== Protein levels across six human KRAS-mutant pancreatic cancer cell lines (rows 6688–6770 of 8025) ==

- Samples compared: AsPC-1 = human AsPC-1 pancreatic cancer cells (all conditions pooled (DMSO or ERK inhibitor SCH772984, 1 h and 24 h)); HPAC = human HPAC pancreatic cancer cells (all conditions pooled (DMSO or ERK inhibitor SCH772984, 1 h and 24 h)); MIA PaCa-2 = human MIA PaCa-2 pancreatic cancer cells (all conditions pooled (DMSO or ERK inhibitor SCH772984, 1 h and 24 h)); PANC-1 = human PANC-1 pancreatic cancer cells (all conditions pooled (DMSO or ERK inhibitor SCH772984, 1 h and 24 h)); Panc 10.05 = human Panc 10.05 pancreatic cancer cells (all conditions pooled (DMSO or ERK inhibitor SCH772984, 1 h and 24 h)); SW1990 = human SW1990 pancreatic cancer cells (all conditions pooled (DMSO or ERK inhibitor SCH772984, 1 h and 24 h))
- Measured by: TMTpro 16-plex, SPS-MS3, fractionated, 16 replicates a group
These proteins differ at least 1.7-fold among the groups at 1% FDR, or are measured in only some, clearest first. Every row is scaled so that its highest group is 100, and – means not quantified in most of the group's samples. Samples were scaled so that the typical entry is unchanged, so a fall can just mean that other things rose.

DIS3 (Exosome complex exonuclease RRP44) [Q9Y2L1]: AsPC-1 = 38, HPAC = 60, MIA PaCa-2 = 74, PANC-1 = 50, Panc 10.05 = 44, SW1990 = 100; PFAS (Phosphoribosylformylglycinamidine synthase) [O15067]: AsPC-1 = 83, HPAC = 38, MIA PaCa-2 = 100, PANC-1 = 86, Panc 10.05 = 51, SW1990 = 60; MOB1B (MOB kinase activator 1B) [Q7L9L4]: AsPC-1 = 41, HPAC = 48, MIA PaCa-2 = 75, PANC-1 = 38, Panc 10.05 = 59, SW1990 = 100; HEBP2 (Heme-binding protein 2) [Q9Y5Z4]: AsPC-1 = 38, HPAC = 73, MIA PaCa-2 = 54, PANC-1 = 70, Panc 10.05 = 58, SW1990 = 100; PRPS1 (Ribose-phosphate pyrophosphokinase 1) [P60891]: AsPC-1 = 45, HPAC = 69, MIA PaCa-2 = 48, PANC-1 = 100, Panc 10.05 = 87, SW1990 = 38; PPHLN1 (Periphilin-1) [Q8NEY8]: AsPC-1 = 85, HPAC = 38, MIA PaCa-2 = 67, PANC-1 = 67, Panc 10.05 = 100, SW1990 = 50; MAPK1 (Mitogen-activated protein kinase 1) [P28482]: AsPC-1 = 100, HPAC = 98, MIA PaCa-2 = 89, PANC-1 = 47, Panc 10.05 = 38, SW1990 = 98; FBXW11 (F-box/WD repeat-containing protein 11) [Q9UKB1]: AsPC-1 = 38, HPAC = 100, MIA PaCa-2 = 40, PANC-1 = 39, Panc 10.05 = 81, SW1990 = 49; MRPL46 (Large ribosomal subunit protein mL46) [Q9H2W6]: AsPC-1 = 78, HPAC = 53, MIA PaCa-2 = 100, PANC-1 = 88, Panc 10.05 = 64, SW1990 = 38; AHSA1 (Activator of 90 kDa heat shock protein ATPase homolog 1) [O95433]: AsPC-1 = 42, HPAC = 52, MIA PaCa-2 = 38, PANC-1 = 43, Panc 10.05 = 76, SW1990 = 100; AK1 (Adenylate kinase isoenzyme 1) [P00568]: AsPC-1 = 100, HPAC = 45, MIA PaCa-2 = 77, PANC-1 = 60, Panc 10.05 = 73, SW1990 = 38; ZNRD2 (Protein ZNRD2) [O60232]: AsPC-1 = 91, HPAC = 38, MIA PaCa-2 = 45, PANC-1 = 55, Panc 10.05 = 100, SW1990 = 55; UACA (Uveal autoantigen with coiled-coil domains and ankyrin repeats) [Q9BZF9]: AsPC-1 = 100, HPAC = 38, MIA PaCa-2 = 43, PANC-1 = 60, Panc 10.05 = 53, SW1990 = 71; PAICS (Bifunctional phosphoribosylaminoimidazole carboxylase/phosphoribosylaminoimidazole succinocarboxamide synthetase) [P22234]: AsPC-1 = 59, HPAC = 48, MIA PaCa-2 = 42, PANC-1 = 38, Panc 10.05 = 100, SW1990 = 65; PDSS1 (All trans-polyprenyl-diphosphate synthase PDSS1) [Q5T2R2]: AsPC-1 = 100, HPAC = –, MIA PaCa-2 = –, PANC-1 = –, Panc 10.05 = –, SW1990 = 23; GLRX3 (Glutaredoxin-3) [O76003]: AsPC-1 = 43, HPAC = 79, MIA PaCa-2 = 62, PANC-1 = 72, Panc 10.05 = 100, SW1990 = 38; THEM6 (Protein THEM6) [Q8WUY1]: AsPC-1 = 39, HPAC = 79, MIA PaCa-2 = 58, PANC-1 = 100, Panc 10.05 = 73, SW1990 = 44; QRICH1 (Transcriptional regulator QRICH1) [Q2TAL8]: AsPC-1 = 82, HPAC = 100, MIA PaCa-2 = 91, PANC-1 = 58, Panc 10.05 = 61, SW1990 = 39; TNPO2 (Transportin-2) [O14787]: AsPC-1 = 52, HPAC = 49, MIA PaCa-2 = 56, PANC-1 = 39, Panc 10.05 = 100, SW1990 = 85; PGM1 (Phosphoglucomutase-1) [P36871]: AsPC-1 = 53, HPAC = 89, MIA PaCa-2 = 39, PANC-1 = 55, Panc 10.05 = 91, SW1990 = 100; ADISSP (Adipose-secreted signaling protein) [Q9GZN8]: AsPC-1 = 59, HPAC = 82, MIA PaCa-2 = 100, PANC-1 = 39, Panc 10.05 = 100, SW1990 = 56; IFIT5 (Interferon-induced protein with tetratricopeptide repeats 5) [Q13325]: AsPC-1 = –, HPAC = 45, MIA PaCa-2 = 54, PANC-1 = 79, Panc 10.05 = 39, SW1990 = 100; ACBD6 (Acyl-CoA-binding domain-containing protein 6) [Q9BR61]: AsPC-1 = 58, HPAC = 39, MIA PaCa-2 = 100, PANC-1 = 69, Panc 10.05 = 91, SW1990 = 82; TOMM40 (Mitochondrial import receptor subunit TOM40 homolog) [O96008]: AsPC-1 = 65, HPAC = 57, MIA PaCa-2 = 39, PANC-1 = 43, Panc 10.05 = 100, SW1990 = 65; POLDIP3 (Polymerase delta-interacting protein 3) [Q9BY77]: AsPC-1 = 39, HPAC = 60, MIA PaCa-2 = 77, PANC-1 = 51, Panc 10.05 = 54, SW1990 = 100; MPHOSPH6 (M-phase phosphoprotein 6) [Q99547]: AsPC-1 = 45, HPAC = 46, MIA PaCa-2 = 39, PANC-1 = 46, Panc 10.05 = 100, SW1990 = 88; CEBPZ (CCAAT/enhancer-binding protein zeta) [Q03701]: AsPC-1 = 47, HPAC = 50, MIA PaCa-2 = 100, PANC-1 = 58, Panc 10.05 = 39, SW1990 = 75; CDR2 (Cerebellar degeneration-related protein 2) [Q01850]: AsPC-1 = 39, HPAC = 56, MIA PaCa-2 = 47, PANC-1 = 85, Panc 10.05 = 50, SW1990 = 100; POP1 (Ribonucleases P/MRP protein subunit POP1) [Q99575]: AsPC-1 = 39, HPAC = 100, MIA PaCa-2 = 60, PANC-1 = 71, Panc 10.05 = 84, SW1990 = 69; CRADD (Death domain-containing protein CRADD) [P78560]: AsPC-1 = 100, HPAC = 35, MIA PaCa-2 = 35, PANC-1 = –, Panc 10.05 = –, SW1990 = –.
MIER1 (Mesoderm induction early response protein 1) [Q8N108]: AsPC-1 = 39, HPAC = 100, MIA PaCa-2 = 67, PANC-1 = 68, Panc 10.05 = 71, SW1990 = 59; CETN2 (Centrin-2) [P41208]: AsPC-1 = 78, HPAC = 100, MIA PaCa-2 = 59, PANC-1 = 46, Panc 10.05 = 39, SW1990 = 56; SF3A3 (Splicing factor 3A subunit 3) [Q12874]: AsPC-1 = 39, HPAC = 93, MIA PaCa-2 = 100, PANC-1 = 55, Panc 10.05 = 85, SW1990 = 58; LMNA (Prelamin-A/C) [P02545]: AsPC-1 = 92, HPAC = 56, MIA PaCa-2 = 39, PANC-1 = 47, Panc 10.05 = 87, SW1990 = 100; TRAF3IP2 (E3 ubiquitin ligase TRAF3IP2) [O43734]: AsPC-1 = 20, HPAC = –, MIA PaCa-2 = –, PANC-1 = 100, Panc 10.05 = –, SW1990 = –; EXOC3 (Exocyst complex component 3) [O60645]: AsPC-1 = 55, HPAC = 100, MIA PaCa-2 = 46, PANC-1 = 86, Panc 10.05 = 46, SW1990 = 39; OSBPL9 (Oxysterol-binding protein-related protein 9) [Q96SU4]: AsPC-1 = 55, HPAC = 68, MIA PaCa-2 = 74, PANC-1 = 100, Panc 10.05 = 66, SW1990 = 39; PPIH (Peptidyl-prolyl cis-trans isomerase H) [O43447]: AsPC-1 = 59, HPAC = 61, MIA PaCa-2 = 69, PANC-1 = 66, Panc 10.05 = 39, SW1990 = 100; ADAM17 (Disintegrin and metalloproteinase domain-containing protein 17) [P78536]: AsPC-1 = 39, HPAC = 52, MIA PaCa-2 = 63, PANC-1 = 54, Panc 10.05 = 75, SW1990 = 100; GTF2I (General transcription factor II-I) [P78347]: AsPC-1 = 67, HPAC = 42, MIA PaCa-2 = 49, PANC-1 = 39, Panc 10.05 = 100, SW1990 = 40; PPFIA1 (Liprin-alpha-1) [Q13136]: AsPC-1 = 100, HPAC = 44, MIA PaCa-2 = 40, PANC-1 = 43, Panc 10.05 = 39, SW1990 = 62; PDRG1 (p53 and DNA damage-regulated protein 1) [Q9NUG6]: AsPC-1 = 43, HPAC = 47, MIA PaCa-2 = 80, PANC-1 = 39, Panc 10.05 = 45, SW1990 = 100; PUM1 (Pumilio homolog 1) [Q14671]: AsPC-1 = 77, HPAC = 64, MIA PaCa-2 = 100, PANC-1 = 74, Panc 10.05 = 39, SW1990 = 76; TFDP2 (Transcription factor Dp-2) [Q14188]: AsPC-1 = –, HPAC = –, MIA PaCa-2 = 100, PANC-1 = 25, Panc 10.05 = –, SW1990 = –; DDX21 (Nucleolar RNA helicase 2) [Q9NR30]: AsPC-1 = 39, HPAC = 53, MIA PaCa-2 = 100, PANC-1 = 79, Panc 10.05 = 86, SW1990 = 73; KDM1A (Lysine-specific histone demethylase 1A) [O60341]: AsPC-1 = 51, HPAC = 63, MIA PaCa-2 = 100, PANC-1 = 70, Panc 10.05 = 100, SW1990 = 39; SURF4 (Surfeit locus protein 4) [O15260]: AsPC-1 = 100, HPAC = 39, MIA PaCa-2 = 50, PANC-1 = 97, Panc 10.05 = 64, SW1990 = 41; CBX8 (Chromobox protein homolog 8) [Q9HC52]: AsPC-1 = 39, HPAC = 100, MIA PaCa-2 = 61, PANC-1 = 48, Panc 10.05 = 61, SW1990 = 60; GRN (Progranulin) [P28799]: AsPC-1 = 93, HPAC = 76, MIA PaCa-2 = 42, PANC-1 = 61, Panc 10.05 = 100, SW1990 = 36; CSNK2B (Casein kinase II subunit beta) [P67870]: AsPC-1 = 100, HPAC = 54, MIA PaCa-2 = 91, PANC-1 = 81, Panc 10.05 = 77, SW1990 = 39; DRG2 (Developmentally-regulated GTP-binding protein 2) [P55039]: AsPC-1 = 100, HPAC = 59, MIA PaCa-2 = 96, PANC-1 = 91, Panc 10.05 = 57, SW1990 = 39; PSMB7 (Proteasome subunit beta type-7) [Q99436]: AsPC-1 = 100, HPAC = 45, MIA PaCa-2 = 40, PANC-1 = 53, Panc 10.05 = 39, SW1990 = 57; RCC1 (Regulator of chromosome condensation) [P18754]: AsPC-1 = 47, HPAC = 97, MIA PaCa-2 = 62, PANC-1 = 39, Panc 10.05 = 100, SW1990 = 97; C1orf50 (Uncharacterized protein C1orf50) [Q9BV19]: AsPC-1 = 67, HPAC = 39, MIA PaCa-2 = 100, PANC-1 = 97, Panc 10.05 = 40, SW1990 = 45; CSK (Tyrosine-protein kinase CSK) [P41240]: AsPC-1 = 39, HPAC = 44, MIA PaCa-2 = 47, PANC-1 = 100, Panc 10.05 = 68, SW1990 = 60; RAB7A (Ras-related protein Rab-7a) [P51149]: AsPC-1 = 39, HPAC = 74, MIA PaCa-2 = 48, PANC-1 = 64, Panc 10.05 = 90, SW1990 = 100; LARP4B (La-related protein 4B) [Q92615]: AsPC-1 = 100, HPAC = 53, MIA PaCa-2 = 79, PANC-1 = 39, Panc 10.05 = 52, SW1990 = 48; PPIA (Peptidyl-prolyl cis-trans isomerase A) [P62937]: AsPC-1 = 100, HPAC = 100, MIA PaCa-2 = 39, PANC-1 = 53, Panc 10.05 = 87, SW1990 = 75; UTP4 (U3 small nucleolar RNA-associated protein 4 homolog) [Q969X6]: AsPC-1 = 49, HPAC = 82, MIA PaCa-2 = 87, PANC-1 = 64, Panc 10.05 = 100, SW1990 = 39; RPS6KA1 (Ribosomal protein S6 kinase alpha-1) [Q15418]: AsPC-1 = 91, HPAC = 100, MIA PaCa-2 = 39, PANC-1 = 82, Panc 10.05 = 55, SW1990 = 91.
SYNE3 (Nesprin-3) [Q6ZMZ3]: AsPC-1 = –, HPAC = –, MIA PaCa-2 = –, PANC-1 = 32, Panc 10.05 = 46, SW1990 = 100; RPL13A (Large ribosomal subunit protein uL13) [P40429]: AsPC-1 = 45, HPAC = 48, MIA PaCa-2 = 89, PANC-1 = 45, Panc 10.05 = 100, SW1990 = 39; PERP (p53 apoptosis effector related to PMP-22) [Q96FX8]: AsPC-1 = 100, HPAC = 45, MIA PaCa-2 = –, PANC-1 = 28, Panc 10.05 = –, SW1990 = 72; BANP (Protein BANP) [Q8N9N5]: AsPC-1 = 50, HPAC = 61, MIA PaCa-2 = 100, PANC-1 = 47, Panc 10.05 = 39, SW1990 = 67; MOB3A (MOB kinase activator 3A) [Q96BX8]: AsPC-1 = 34, HPAC = –, MIA PaCa-2 = 100, PANC-1 = –, Panc 10.05 = –, SW1990 = 48; RRM2B (Ribonucleoside-diphosphate reductase subunit M2 B) [Q7LG56]: AsPC-1 = 54, HPAC = 52, MIA PaCa-2 = 39, PANC-1 = 75, Panc 10.05 = 40, SW1990 = 100; CASP8 (Caspase-8) [Q14790]: AsPC-1 = 67, HPAC = 100, MIA PaCa-2 = 89, PANC-1 = 39, Panc 10.05 = 98, SW1990 = 58; USP15 (Ubiquitin carboxyl-terminal hydrolase 15) [Q9Y4E8]: AsPC-1 = 100, HPAC = 58, MIA PaCa-2 = 39, PANC-1 = 68, Panc 10.05 = 79, SW1990 = 45; ADSS2 (Adenylosuccinate synthetase isozyme 2) [P30520]: AsPC-1 = 52, HPAC = 100, MIA PaCa-2 = 47, PANC-1 = 57, Panc 10.05 = 39, SW1990 = 96; RIPK1 (Receptor-interacting serine/threonine-protein kinase 1) [Q13546]: AsPC-1 = 80, HPAC = 77, MIA PaCa-2 = 64, PANC-1 = 100, Panc 10.05 = 74, SW1990 = 39; HUWE1 (E3 ubiquitin-protein ligase HUWE1) [Q7Z6Z7]: AsPC-1 = 39, HPAC = 57, MIA PaCa-2 = 60, PANC-1 = 87, Panc 10.05 = 100, SW1990 = 47; THOC1 (THO complex subunit 1) [Q96FV9]: AsPC-1 = 74, HPAC = 56, MIA PaCa-2 = 93, PANC-1 = 100, Panc 10.05 = 46, SW1990 = 39; RNF2 (E3 ubiquitin-protein ligase RING2) [Q99496]: AsPC-1 = 68, HPAC = 42, MIA PaCa-2 = 71, PANC-1 = 39, Panc 10.05 = 100, SW1990 = 41; MRPL45 (Large ribosomal subunit protein mL45) [Q9BRJ2]: AsPC-1 = 39, HPAC = 81, MIA PaCa-2 = 68, PANC-1 = 42, Panc 10.05 = 69, SW1990 = 100; HACD3 (Very-long-chain (3R)-3-hydroxyacyl-CoA dehydratase 3) [Q9P035]: AsPC-1 = 100, HPAC = 92, MIA PaCa-2 = 40, PANC-1 = 67, Panc 10.05 = 82, SW1990 = 39; MBOAT7 (Membrane-bound acylglycerophosphatidylinositol O-acyltransferase MBOAT7) [Q96N66]: AsPC-1 = 39, HPAC = 79, MIA PaCa-2 = 45, PANC-1 = 100, Panc 10.05 = 71, SW1990 = 46; SCAF1 (Splicing factor, arginine/serine-rich 19) [Q9H7N4]: AsPC-1 = 90, HPAC = 39, MIA PaCa-2 = 44, PANC-1 = 40, Panc 10.05 = 40, SW1990 = 100; CCDC40 (Coiled-coil domain-containing protein 40) [Q4G0X9]: AsPC-1 = –, HPAC = –, MIA PaCa-2 = 39, PANC-1 = 59, Panc 10.05 = 100, SW1990 = 82; RBM27 (RNA-binding protein 27) [Q9P2N5]: AsPC-1 = 70, HPAC = 46, MIA PaCa-2 = 77, PANC-1 = 39, Panc 10.05 = 72, SW1990 = 100; DDX42 (ATP-dependent RNA helicase DDX42) [Q86XP3]: AsPC-1 = 53, HPAC = 93, MIA PaCa-2 = 100, PANC-1 = 39, Panc 10.05 = 66, SW1990 = 80; GLMN (Glomulin) [Q92990]: AsPC-1 = 100, HPAC = 52, MIA PaCa-2 = 39, PANC-1 = 41, Panc 10.05 = 66, SW1990 = 44; ZBTB10 (Zinc finger and BTB domain-containing protein 10) [Q96DT7]: AsPC-1 = –, HPAC = –, MIA PaCa-2 = 31, PANC-1 = 100, Panc 10.05 = –, SW1990 = –; IQGAP1 (Ras GTPase-activating-like protein IQGAP1) [P46940]: AsPC-1 = 69, HPAC = 52, MIA PaCa-2 = 39, PANC-1 = 55, Panc 10.05 = 100, SW1990 = 96.